# Proteome of Synechocystis sp. PCC 6803 in calcium-alginate hydrogel films and suspension culture over three weeks [1-223 of 893]

The unicellular cyanobacterium Synechocystis sp. PCC 6803 was grown in BG-11 medium under continuous light with 3% CO2, either as free suspension cultures or entrapped in thin calcium-alginate hydrogel films that mimic photosynthetic living materials. Cells were sampled after 1 and 14 days in suspension and after 1, 14 and 21 days in films. Film-grown cells were released by dissolving the alginate with EDTA before whole-cell protein extraction. Suspension cultures were not followed to day 21 because they had largely lost photosynthetic activity by then.

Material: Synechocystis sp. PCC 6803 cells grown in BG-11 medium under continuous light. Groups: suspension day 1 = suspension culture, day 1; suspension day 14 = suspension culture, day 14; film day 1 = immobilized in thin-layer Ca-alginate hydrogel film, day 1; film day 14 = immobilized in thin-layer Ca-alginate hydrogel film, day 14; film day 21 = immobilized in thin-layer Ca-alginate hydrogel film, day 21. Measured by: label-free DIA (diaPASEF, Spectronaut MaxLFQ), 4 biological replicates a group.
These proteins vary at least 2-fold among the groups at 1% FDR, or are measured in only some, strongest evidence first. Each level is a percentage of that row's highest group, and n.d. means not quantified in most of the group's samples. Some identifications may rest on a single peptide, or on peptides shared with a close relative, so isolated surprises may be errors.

symbol	protein name	suspension day 1	suspension day 14	film day 1	film day 14	film day 21
slr0909	Slr0909 protein	94	3	100	78	68
kdpB	Potassium-transporting ATPase ATP-binding subunit	2	100	2	34	28
slr0907	Slr0907 protein	100	6	99	74	68
kdpA	Potassium-transporting ATPase potassium-binding subunit	2	100	2	38	26
kdpD	Putative sensor protein KdpD	3	100	4	35	23
kdpC	Potassium-transporting ATPase KdpC subunit	2	100	2	35	28
slr1704	Slr1704 protein	1	100	4	5	10
chlB	Light-independent protochlorophyllide reductase subunit B	100	5	77	36	40
sll1552	Sll1552 protein	3	26	3	100	79
sphX	Protein SphX	4	100	10	86	87
phaP	Phasin PhaP	3	80	13	100	92
slr5087	Slr5087 protein	5	100	5	15	20
desC	sn-1 stearoyl-lipid 9-desaturase	100	7	57	16	15
chlN	Light-independent protochlorophyllide reductase subunit N	100	5	83	25	25
slr6042	Slr6042 protein	83	7	100	6	5
sll1549	Sll1549 protein	100	1	55	12	11
slr1431	Slr1431 protein	100	8	67	14	16
slr5088	Slr5088 protein	5	100	5	11	23
pstB3	Phosphate import ATP-binding protein PstB 3	5	69	7	100	97
sll5036	Sulfide-quinone reductase	5	83	35	100	91
hliC	High light-inducible protein HliC	8	35	9	100	65
sbpA	Sulfate-binding protein	2	100	6	34	61
sll1378	Sll1378 protein	100	8	85	12	13
murI	Glutamate racemase	100	11	55	9	11
pbsA1	Heme oxygenase 1	100	9	66	31	28
cysW	Sulfate transport system permease protein CysW	<1	100	7	14	25
slr1485	Slr1485 protein	100	2	40	2	4
lytR	Membrane bound protein LytR	100	9	64	19	18
cysT	Sulfate transport system permease protein CysT	<1	100	2	13	33
slr1544	Slr1544 protein	9	82	6	100	91
slr0121	Slr0121 protein	100	8	44	12	11
pstA	Phosphate transport system permease protein PstA	2	79	8	70	100
cysA	Sulfate/thiosulfate import ATP-binding protein CysA	2	100	5	13	29
sll1863	Sll1863 protein	39	6	35	100	84
sll1084	Sll1084 protein	100	7	45	12	18
slr6050	site-specific DNA-methyltransferase (adenine-specific)	100	15	95	81	86
slr1436	Slr1436 protein	100	7	78	21	29
slr1634	Slr1634 protein	73	5	91	92	100
bioB	Biotin synthase	100	9	56	22	26
acsF1	Magnesium-protoporphyrin IX monomethyl ester [oxidative] cyclase 1	100	15	60	20	22
pstB1	Phosphate import ATP-binding protein PstB 1	2	100	9	90	97
slr5111	Uncharacterized protein	100	9	77	20	20
slr5126	Uncharacterized protein	100	12	86	26	25
slr1507	Slr1507 protein	100	7	49	21	24
mltA	peptidoglycan lytic exotransglycosylase	100	13	74	13	15
pstC	Phosphate transport system permease protein	4	97	12	100	91
cysR	Regulatory protein CysR homolog	9	76	8	100	79
slr1815	Slr1815 protein	100	13	87	40	32
sll1764	Sll1764 protein	100	8	80	60	52
amiC	Negative aliphatic amidase regulator	43	6	100	87	91
slr0753	Uncharacterized transporter slr0753	9	100	13	17	17
cmpC	Bicarbonate transport ATP-binding protein CmpC	54	2	100	18	7
sll6053	Sll6053 protein	11	64	13	100	98
sll0183	Sll0183 protein	100	12	77	20	18
sll1878	ABC transporter	100	7	31	8	13
sll6055	Sll6055 protein	13	61	16	90	100
ssr1041	Ssr1041 protein	100	10	88	39	43
sll0478	Sll0478 protein	100	8	40	6	11
desA	sn-1 oleoyl-lipid 12-desaturase	100	8	36	11	16
sll1369	Sll1369 protein	100	13	86	49	48
pstB2	Phosphate import ATP-binding protein PstB 2	4	100	12	93	99
hsp17	16.6 kDa small heat shock protein, molecular chaperon	14	100	7	33	49
sll1862	Sll1862 protein	46	9	45	100	89
ppk	Polyphosphate kinase	22	100	29	89	91
slr1258	Slr1258 protein	15	100	20	62	87
slr2119	Slr2119 protein	86	17	75	84	100
slr0957	Slr0957 protein	3	37	9	83	100
slr0937	Slr0937 protein	100	21	55	19	18
petF	Ferredoxin	100	13	93	34	25
pstS	Phosphate-binding protein	12	100	23	87	88
chlP	Geranylgeranyl diphosphate reductase	100	16	92	33	35
sll1592	NarL subfamily	26	100	25	25	20
sll1161	Adenylate cyclase	26	11	27	92	100
slr0581	Slr0581 protein	12	100	24	81	100
cmpD	Bicarbonate transport ATP-binding protein CmpD	58	3	100	20	9
sll6054	Sll6054 protein	13	61	17	100	100
slr0514	Slr0514 protein	100	17	62	12	13
sll0540	Sll0540 protein	21	100	24	61	76
miaB	tRNA-2-methylthio-N(6)-dimethylallyladenosine synthase	100	13	72	29	30
slr0967	Slr0967 protein	12	100	36	87	75
slr1923	Slr1923 protein	100	21	57	16	20
sll0513	Sll0513 protein	100	20	64	20	22
ssr2422	Thylakoid membrane protein ssr2422	19	100	25	85	97
ssr1256	Ssr1256 protein	95	16	100	38	35
slr0651	Slr0651 protein	100	14	74	56	58
sepF	Cell division protein SepF	100	40	64	25	17
rpoE	RNA polymerase sigma-E factor	17	73	25	94	100
ssr2439	Uncharacterized protein ssr2439	2	100	6	9	19
slr1300	Uncharacterized protein slr1300	26	100	18	42	43
slr1114	Slr1114 protein	21	90	39	100	98
sll5026	Sll5026 protein	100	17	92	52	59
sll1160	Sll1160 protein	32	8	29	100	59
icsA	LPS glycosyltransferase IcsA	6	100	20	61	53
slr0797	Cation-transporting ATPase E1-E2 ATPase	100	10	9	5	5
slr6043	Slr6043 protein	84	19	100	14	18
nadA	Quinolinate synthase	100	18	62	36	38
desD	sn-1 linoleoyl-lipid 6-desaturase	100	8	55	9	10
sll0477	Putative biopolymer transport protein ExbB-like 1	100	14	47	10	13
sll1723	Sll1723 protein	10	100	26	93	72
ndhD3	NADH dehydrogenase subunit 4	55	13	100	35	29
sll1251	Sll1251 protein	19	81	26	100	91
sll1590	histidine kinase	24	100	26	37	25
nrdA	Ribonucleoside-diphosphate reductase subunit alpha	100	21	75	67	63
sll5033	Sll5033 protein	91	19	100	60	45
lipA2	Lipoyl synthase 2	100	18	77	33	38
sll2015	Sll2015 protein	24	95	36	100	95
cbaB	3-chlorobenzoate-3,4-dioxygenase	100	27	77	21	24
slr0442	Slr0442 protein	100	23	98	81	78
alr	Alanine racemase	100	20	52	19	14
sll0167	Sll0167 protein	12	33	37	100	90
sll0740	Sll0740 protein	25	88	29	100	93
ctpB	Carboxyl-terminal-processing protease	100	23	78	27	27
ycf35	Ycf35	100	18	93	17	18
slr1931	Slr1931 protein	88	25	100	31	31
sll7029	Sll7029 protein	100	26	70	24	23
ssr2333	Ssr2333 protein	100	1	7	3	4
slr1708	Lysostaphin	53	100	51	20	14
slr1644	Slr1644 protein	100	24	80	37	39
frp	Fluorescence recovery protein	100	21	55	18	19
slr0586	Slr0586 protein	100	29	72	33	34
slr0226	Slr0226 protein	53	26	100	93	93
sll0662	Ferredoxin	100	18	72	58	48
murC	UDP-N-acetylmuramate--L-alanine ligase	100	37	68	28	26
sll0702	Sll0702 protein	100	34	80	21	11
slr1739	Photosystem II reaction center Psb28 protein	20	46	37	100	78
hslO	33 kDa chaperonin	100	17	46	29	25
sll0555	Methionine aminopeptidase C	100	17	65	30	28
sll7070	Holin	100	16	95	33	38
sll1527	Sll1527 protein	100	46	80	28	28
slr1929	Slr1929 protein	51	12	100	34	24
murB	UDP-N-acetylenolpyruvoylglucosamine reductase	100	30	62	29	32
sll1334	histidine kinase	28	32	43	95	100
slr0439	Slr0439 protein	28	60	40	91	100
sll0944	Uncharacterized protein sll0944	25	46	35	100	83
slr1512	Slr1512 protein	64	12	100	56	38
feoB	Fe(2+) transporter FeoB	100	6	9	5	9
chlL	Light-independent protochlorophyllide reductase iron-sulfur ATP-binding protein	100	7	71	24	28
slr1115	Slr1115 protein	28	89	38	100	92
slr1681	Slr1681 protein	44	29	61	100	86
narB	Nitrate reductase	100	46	54	24	25
slr1119	Slr1119 protein	18	78	17	100	81
pta	Phosphate acetyltransferase	27	100	35	91	71
spoIID	Sporulation protein SpoIID	100	49	80	16	11
gloB	Hydroxyacylglutathione hydrolase	100	41	67	26	26
sll0611	Sll0611 protein	87	13	92	100	91
slr1444	Slr1444 protein	27	100	35	88	95
sll1825	Aklaviketone reductase	29	76	37	82	100
sll1507	Sll1507 protein	100	20	85	32	29
slr1638	Slr1638 protein	100	17	53	18	15
purF	Amidophosphoribosyltransferase	100	30	74	42	40
slr1187	Slr1187 protein	100	10	83	16	21
sll0261	Potassium channel	26	21	34	100	80
nlpD	Lipoprotein NlpD	100	99	80	27	27
hitB	Iron utilization protein	100	17	54	36	40
fecE	Iron(III) dicitrate transport system permease protein FecE	100	7	32	8	8
slr0269	Uncharacterized protein slr0269	100	19	78	72	70
slr1612	Slr1612 protein	27	83	37	100	88
slr1668	Slr1668 protein	100	35	92	35	31
moaA	GTP 3',8-cyclase	100	25	51	30	29
slr0453	Probable phosphoketolase	31	56	42	100	87
slr2118	Slr2118 protein	100	44	66	24	25
sll6052	Sll6052 protein	18	34	24	82	100
slr1747	Slr1747 protein	26	100	27	82	71
slr1236	Slr1236 protein	22	58	35	74	100
slr2115	Slr2115 protein	100	22	54	28	33
ggpS	Glucosylglycerol-phosphate synthase	53	30	64	100	92
slr1083	Slr1083 protein	27	80	43	100	94
sll0254	Sll0254 protein	100	34	79	28	29
rbcX	RuBisCO chaperone RbcX	49	100	54	26	25
sll1938	Sll1938 protein	31	96	45	100	91
rsmB	Probable ribosomal RNA small subunit methyltransferase B	92	23	100	67	60
slr0184	Slr0184 protein	34	93	44	93	100
ssl1263	Ssl1263 protein	100	15	76	14	9
cobW	CobW protein	100	48	58	32	38
ilvG	Acetolactate synthase	100	33	74	38	36
yefA	GDP-mannose 4,6-dehydratase	29	68	35	98	100
sll0783	Sll0783 protein	28	36	34	94	100
ddl	D-alanine--D-alanine ligase	100	49	84	37	32
slr7073	Slr7073 protein	30	58	44	85	100
menG	2-phytyl-1,4-naphtoquinone methyltransferase	100	30	88	65	67
slr1576	Slr1576 protein	100	13	85	20	28
sll5080	Non-heme chloroperoxidase	33	71	44	94	100
thiO/thiG	Bifunctional protein ThiO/ThiG	100	32	64	35	35
ziaA	Zinc exporter	29	74	35	83	100
futA2	Iron uptake protein A2	100	17	65	45	50
sll1355	Sll1355 protein	32	82	39	97	100
slr0912	Slr0912 protein	100	37	96	42	38
cmpA	Bicarbonate-binding protein CmpA	54	7	100	51	36
chlH	magnesium chelatase	100	37	76	37	34
slr1752	Slr1752 protein	27	100	35	66	70
slr1257	Slr1257 protein	75	30	90	100	91
slr1930	Slr1930 protein	67	11	100	26	28
sll0777	Sll0777 protein	100	20	91	50	55
slr1288	Slr1288 protein	100	20	91	50	41
sll1660	Sll1660 protein	33	80	41	89	100
mbpA	Site-specific DNA-methyltransferase (adenine-specific)	94	23	100	77	80
slr1113	ABC transporter	27	100	40	81	95
sll0471	Sll0471 protein	28	100	47	71	73
slr1076	Slr1076 protein	39	77	40	95	100
slr1095	Slr1095 protein	28	75	44	92	100
slr0006	L-threonylcarbamoyladenylate synthase	75	22	100	30	29
sll0553	Sll0553 protein	34	100	42	74	80
ftsW	Probable peptidoglycan glycosyltransferase FtsW	100	29	82	58	54
msrA2	Peptide methionine sulfoxide reductase MsrA 2	100	28	67	46	42
slr1613	Slr1613 protein	39	90	49	100	100
slr0106	Slr0106 protein	28	51	35	85	100
ctpA	Carboxyl-terminal-processing protease	100	34	84	51	42
slr0786	Methionine aminopeptidase B	100	17	46	26	21
sll0564	Sll0564 protein	100	25	60	41	34
gdmH	Guanidine hydrolase	100	25	78	31	32
slr0885	Slr0885 protein	27	100	35	90	93
sll1344	Sll1344 protein	100	15	89	30	29
sll1005	Regulatory protein for beta-lactamase	100	38	72	30	33
slr1079	Slr1079 protein	27	65	28	75	100
sll1967	Uncharacterized RNA methyltransferase sll1967	100	33	82	39	44
slr1799	Slr1799 protein	100	29	76	50	45
slr0303	Slr0303 protein	100	28	72	42	46
sll0995	Sll0995 protein	28	65	37	100	88
nirA	Ferredoxin--nitrite reductase	100	31	76	37	45
slr0727	Slr0727 protein	100	30	73	36	38
sll0252	Sll0252 protein	100	19	67	28	28
ssr2554	Ssr2554 protein	100	51	73	26	29
phoA	Alkaline phosphatase	70	21	100	81	66

The Kdp potassium-uptake system (KdpA, KdpB, KdpC and the sensor KdpD) and the sulfate transporter components SbpA, CysT and CysW are highest in 14-day suspension cultures, consistent with nutrient depletion in older dense cultures. The phosphate importer subunit PstB3 and the phasin PhaP rise in older cultures of both kinds, peaking in 14-day films. Day-1 suspension cells show the highest levels of ribosomal proteins such as uS11 and of the light-independent protochlorophyllide reductase subunits ChlB and ChlN, in line with active growth.